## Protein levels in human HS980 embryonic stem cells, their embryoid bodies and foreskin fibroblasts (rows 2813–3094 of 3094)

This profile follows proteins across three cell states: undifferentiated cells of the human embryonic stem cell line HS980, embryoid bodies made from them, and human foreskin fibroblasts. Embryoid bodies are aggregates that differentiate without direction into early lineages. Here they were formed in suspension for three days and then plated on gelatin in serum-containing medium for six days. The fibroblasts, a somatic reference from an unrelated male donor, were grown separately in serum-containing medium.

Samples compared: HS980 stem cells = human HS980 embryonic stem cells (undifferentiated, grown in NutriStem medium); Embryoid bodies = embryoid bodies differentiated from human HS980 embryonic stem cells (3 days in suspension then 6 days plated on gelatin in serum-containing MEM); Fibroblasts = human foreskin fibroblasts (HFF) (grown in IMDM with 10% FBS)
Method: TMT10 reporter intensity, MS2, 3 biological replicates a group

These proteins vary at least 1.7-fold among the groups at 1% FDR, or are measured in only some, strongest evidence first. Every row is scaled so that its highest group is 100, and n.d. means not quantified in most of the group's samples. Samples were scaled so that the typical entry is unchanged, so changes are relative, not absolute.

| symbol | HS980 stem cells | Embryoid bodies | Fibroblasts |
| --- | --- | --- | --- |
| ADCY3 | 63 | 54 | 100 |
| RNF170 | 55 | 68 | 100 |
| PBLD | 41 | 49 | 100 |
| SLC2A12 | 75 | 100 | 52 |
| NAA38 | 53 | 67 | 100 |
| NUDT15 | 100 | 62 | 50 |
| CTNND2 | 40 | 100 | 53 |
| ZNF121 | 100 | 55 | 58 |
| COX18 | 100 | 57 | 84 |
| ZNF865 | 57 | 66 | 100 |
| SLITRK4 | 57 | 69 | 100 |
| MAZ | 100 | 65 | 51 |
| FIGN | 67 | 100 | 56 |
| FRMD4A | 46 | 81 | 100 |
| TRNAU1AP | 79 | 100 | 57 |
| ANKS3 | 45 | 61 | 100 |
| ZNF737 | 71 | 100 | 55 |
| PIK3C2B | 96 | 100 | 54 |
| ACOT11 | 62 | 53 | 100 |
| PAPPA | 100 | 98 | 57 |
| NEFL | 85 | 51 | 100 |
| RFWD3 | 100 | 57 | 51 |
| TMED5 | 57 | 91 | 100 |
| TTC7B | 56 | 100 | 75 |
| ZBTB46 | 100 | 94 | 51 |
| ZNF114 | 68 | 100 | 57 |
| SPATA18 | 50 | 57 | 100 |
| NDRG1 | 51 | 95 | 100 |
| BORCS7 | 50 | 54 | 100 |
| CARD11 | 100 | 59 | 57 |
| THTPA | 55 | 63 | 100 |
| MED22 | 100 | 96 | 49 |
| ANKRD10 | 100 | 68 | 56 |
| MTERF1 | 100 | 60 | 45 |
| CDCA5 | 100 | 71 | 57 |
| DNAJC18 | 100 | 60 | 52 |
| RNF146 | 75 | 57 | 100 |
| WNT11 | 52 | 76 | 100 |
| WWC1 | 57 | 100 | 89 |
| ADAMTSL4 | 57 | 100 | 63 |
| ZCCHC10 | 100 | 93 | 56 |
| WDR43 | 100 | 67 | 56 |
| BAG1 | 57 | 71 | 100 |
| CDKN2A | 47 | 55 | 100 |
| CRYM | 100 | 91 | 54 |
| FANCE | 100 | 98 | 53 |
| SPRY4 | 89 | 57 | 100 |
| FAM117B | 100 | 58 | 56 |
| COMTD1 | 92 | 100 | 51 |
| MICALL2 | 54 | 70 | 100 |
| NFIL3 | 55 | 91 | 100 |
| TIPIN | 100 | 63 | 48 |
| NFYA | 54 | 64 | 100 |
| FANCA | 100 | 73 | 57 |
| CLN3 | 52 | 90 | 100 |
| TMEM115 | 57 | 72 | 100 |
| PIP4K2B | 51 | 82 | 100 |
| ZNF205 | 100 | 77 | 45 |
| NDFIP2 | 57 | 62 | 100 |
| PELI2 | 100 | 52 | 51 |
| TOP1MT | 54 | 65 | 100 |
| MBOAT2 | 56 | 75 | 100 |
| CRTC3 | 57 | 90 | 100 |
| PPP3CC | 57 | 81 | 100 |
| TPD52 | 54 | 93 | 100 |
| ZDHHC2 | 51 | 64 | 100 |
| C14orf119 | 100 | 57 | 80 |
| NAALAD2 | 100 | 55 | 54 |
| PITPNM2 | 100 | 68 | 51 |
| CAMK1G | 51 | 100 | 57 |
| PCTP | 63 | 100 | 57 |
| COL4A1 | 52 | 69 | 100 |
| DERL2 | 66 | 48 | 100 |
| P4HTM | 54 | 58 | 100 |
| CD40 | 84 | 55 | 100 |
| RADX | 100 | 66 | 57 |
| FDX2 | 49 | 60 | 100 |
| ACBD6 | 100 | 55 | 62 |
| WDR13 | 56 | 85 | 100 |
| TTL | 58 | 63 | 100 |
| GGCX | 57 | 86 | 100 |
| RASGRF2 | 100 | 71 | 52 |
| GRIP1 | 61 | 100 | 57 |
| ARLN | 58 | 57 | 100 |
| SPON1 | 47 | 58 | 100 |
| ZNF655 | 100 | 90 | 57 |
| MAP3K11 | 45 | 73 | 100 |
| HACD1 | 59 | 42 | 100 |
| XIRP2 | 80 | 100 | 58 |
| HGSNAT | 43 | 69 | 100 |
| TDRKH | 100 | 69 | 55 |
| ASTE1 | 59 | 100 | 52 |
| ZSCAN25 | 75 | 100 | 53 |
| ZNF431 | 100 | 88 | 50 |
| ANGPTL2 | 53 | 87 | 100 |
| TRIT1 | 53 | 55 | 100 |
| PATZ1 | 100 | 74 | 56 |
| DUSP1 | 48 | 62 | 100 |
| CHMP4C | 69 | 100 | 50 |
| C1orf226 | 100 | 55 | 49 |
| POLR3G | 100 | 57 | 56 |
| MAFF | 46 | 100 | 54 |
| FBXL2 | 40 | 56 | 100 |
| ZNF286B | 100 | 68 | 53 |
| DCX | 100 | 70 | 50 |
| SH3GL3 | 56 | 60 | 100 |
| PNPLA4 | 100 | 98 | 57 |
| ADGRG6 | 48 | 100 | 89 |
| PIAS2 | 100 | 65 | 54 |
| TTC9 | 100 | 68 | 30 |
| AP3S2 | 64 | 57 | 100 |
| MSL3 | 100 | 93 | 56 |
| DPF1 | 100 | 61 | 50 |
| COA1 | 100 | 61 | 56 |
| STING1 | 49 | 73 | 100 |
| SHANK2 | 77 | 100 | 55 |
| GNG5 | 100 | 81 | 56 |
| NDUFAF5 | 57 | 53 | 100 |
| ENTPD7 | 47 | 64 | 100 |
| BTBD1 | 57 | 59 | 100 |
| RSPRY1 | 58 | 85 | 100 |
| PRR14L | 100 | 76 | 58 |
| PRKCB | 100 | 52 | 57 |
| COX17 | 100 | 76 | 51 |
| GMPR | 55 | 89 | 100 |
| ATP8B2 | 54 | 70 | 100 |
| CALM3/CALM2/CALM1 | 97 | 100 | 50 |
| CC2D2A | 87 | 53 | 100 |
| PPP6R2 | 53 | 76 | 100 |
| SP3 | 79 | 100 | 52 |
| SLC43A3 | 100 | 53 | 87 |
| CYTH1 | 53 | 79 | 100 |
| TMEM132B | 100 | 61 | 47 |
| TRPM4 | 51 | 75 | 100 |
| ODF2 | 57 | 75 | 100 |
| ZNF775 | 100 | 59 | 43 |
| SNX25 | 54 | 78 | 100 |
| CNKSR1 | 56 | 82 | 100 |
| IDS | 57 | 55 | 100 |
| AGMAT | 100 | 63 | 55 |
| SIK2 | 53 | 72 | 100 |
| APLF | 53 | 100 | 64 |
| DYNLT2B | 91 | 100 | 56 |
| PDSS1 | 69 | 100 | 49 |
| SPATA20 | 60 | 53 | 100 |
| CHRNA5 | 100 | 41 | 41 |
| SLC35A4 | 91 | 57 | 100 |
| SKIL | 100 | 55 | 73 |
| NRG1 | 55 | 63 | 100 |
| TMCC1 | 57 | 100 | 82 |
| SCAPER | 55 | 100 | 92 |
| VEPH1 | 56 | 100 | 93 |
| ATP2A1 | 100 | 52 | 58 |
| SLC2A10 | 50 | 57 | 100 |
| AMOTL1 | 58 | 69 | 100 |
| MED17 | 53 | 77 | 100 |
| ARHGAP27 | 55 | 100 | 47 |
| UNC5C | 51 | 100 | 61 |
| LHPP | 57 | 92 | 100 |
| ZMAT3 | 50 | 60 | 100 |
| NMRK1 | 54 | 100 | 62 |
| TAF1A | 100 | 85 | 56 |
| CKM | 32 | 77 | 100 |
| USP6NL | 57 | 100 | 77 |
| CMTM3 | 51 | 100 | 99 |
| MACROD1 | 48 | 61 | 100 |
| MAGEL2 | 79 | 100 | 51 |
| PABPC5 | 51 | 100 | 90 |
| VAV1 | 100 | 42 | 42 |
| SMIM1 | 50 | 100 | 67 |
| DNPH1 | 57 | 74 | 100 |
| TRAPPC9 | 54 | 74 | 100 |
| SMOC1 | 56 | 86 | 100 |
| GALNT3 | 100 | 90 | 57 |
| PLAAT3 | 100 | 94 | 46 |
| GZF1 | 55 | 65 | 100 |
| NINL | 86 | 100 | 57 |
| GAS2L1 | 57 | 55 | 100 |
| MCL1 | 100 | 77 | 58 |
| KLF3 | 41 | 100 | 49 |
| CENPVL3/CENPVL2/CENPVL1 | 100 | 69 | 55 |
| PCP4L1 | 57 | 100 | 48 |
| MTCL3 | 56 | 100 | 67 |
| RASGRP2 | 100 | 59 | 55 |
| SIX5 | 100 | 46 | 36 |
| CASP6 | 57 | 100 | 72 |
| ULK3 | 55 | 76 | 100 |
| EPC2 | 53 | 100 | 41 |
| SLC25A20 | 46 | 69 | 100 |
| UBXN2B | 100 | 87 | 57 |
| NCAM2 | 52 | 92 | 100 |
| SPDL1 | 82 | 56 | 100 |
| KCNAB2 | 49 | 60 | 100 |
| TICRR | 100 | 54 | 49 |
| GBF1 | 54 | 69 | 100 |
| NAP1L5 | 52 | 64 | 100 |
| LBH | 57 | 65 | 100 |
| SPOCK1 | 51 | 61 | 100 |
| MAP3K1 | 59 | 100 | 35 |
| H7C0C1 | 100 | 62 | 53 |
| MRGPRX1 | 45 | 100 | 51 |
| SNX21 | 57 | 59 | 100 |
| SGSM3 | 57 | 100 | 78 |
| ADCK1 | 100 | 47 | 95 |
| TMEM134 | 48 | 100 | 82 |
| SLC35B3 | 53 | 67 | 100 |
| RASSF3 | 100 | 54 | 63 |
| FAAH | 98 | 100 | 54 |
| ZSWIM7 | 100 | 90 | 54 |
| TK2 | 58 | 44 | 100 |
| MCOLN1 | 57 | 98 | 100 |
| PLCB2 | 83 | 100 | 55 |
| DDX11L8 | 47 | 100 | n.d. |
| CRTC1 | 48 | 84 | 100 |
| SCUBE3 | 46 | 100 | 69 |
| CRISPLD1 | 100 | 85 | 53 |
| SORCS2 | 72 | 100 | 57 |
| ADI1 | 57 | 100 | 97 |
| DPY30 | 100 | 78 | 56 |
| CAMKK1 | 63 | 55 | 100 |
| CENPO | 100 | 84 | 55 |
| ANKRD16 | 51 | 65 | 100 |
| PDE6B | 52 | 100 | 51 |
| GNAI1 | 52 | 73 | 100 |
| SNRPF | 77 | 100 | 46 |
| SHROOM1 | 55 | 51 | 100 |
| ZNF552 | 84 | 100 | 56 |
| TATDN3 | 55 | 87 | 100 |
| CBX4 | 55 | 54 | 100 |
| SEC22A | 57 | 64 | 100 |
| DUSP14 | 56 | 64 | 100 |
| DUSP16 | 100 | 56 | 80 |
| KLHDC3 | 100 | 81 | 54 |
| SLC25A16 | 48 | 63 | 100 |
| TEK | 100 | 59 | 50 |
| SULT1A1 | 100 | 69 | 54 |
| CYGB | 41 | 63 | 100 |
| ZBED5 | 85 | 58 | 100 |
| SLC49A4 | 58 | 55 | 100 |
| FAM20C/FAM20A | 54 | 54 | 100 |
| PSMB9 | 53 | 55 | 100 |
| CRISPLD2 | 59 | 57 | 100 |
| PACRGL | 100 | 69 | 57 |
| ABCA1 | 58 | 75 | 100 |
| CDH4 | 66 | 52 | 100 |
| TPGS1 | 93 | 100 | 45 |
| SBNO2 | 88 | 52 | 100 |
| HIF1A | 59 | 46 | 100 |
| CEP290 | 57 | 81 | 100 |
| KLC3 | 100 | 70 | 53 |
| EIF4E3 | 56 | 69 | 100 |
| CPAMD8 | 56 | 78 | 100 |
| PANX1 | 61 | 57 | 100 |
| IFT20 | 57 | 76 | 100 |
| LGR4 | 52 | 100 | 80 |
| TANK | 48 | 98 | 100 |
| NRIP1 | 46 | 100 | 78 |
| ZNF600 | 70 | 100 | 47 |
| LRIG1 | 91 | 54 | 100 |
| SUGCT | 90 | 100 | 48 |
| PARD6G | 100 | 57 | 76 |
| E4F1 | 83 | 47 | 100 |
| IGDCC3 | 54 | 100 | 59 |
| FAN1 | 100 | 69 | 55 |
| CCDC152 | 100 | 51 | 93 |
| SHISA2 | 83 | 100 | 55 |
| RMDN2 | 50 | 55 | 100 |
| ARPIN | 54 | 76 | 100 |
| HASPIN | 100 | 75 | 56 |
| CCDC85B | 55 | 58 | 100 |
| SERPINB5 | 100 | 55 | 60 |
| ZNF518B | 57 | 100 | 97 |
| CLTCL1 | 52 | 52 | 100 |
| CASP8AP2 | 100 | 55 | 64 |
| P2RX4 | 52 | 100 | 94 |
| PLEKHA4 | 56 | 66 | 100 |
| SLC7A6 | 55 | 100 | 79 |
| NFKBIE | 57 | 90 | 100 |
| C16orf87 | 100 | 79 | 56 |
| FRZB | 100 | 55 | 74 |
| ABHD17C | 71 | 100 | 57 |
| KDM7A | 100 | 97 | 57 |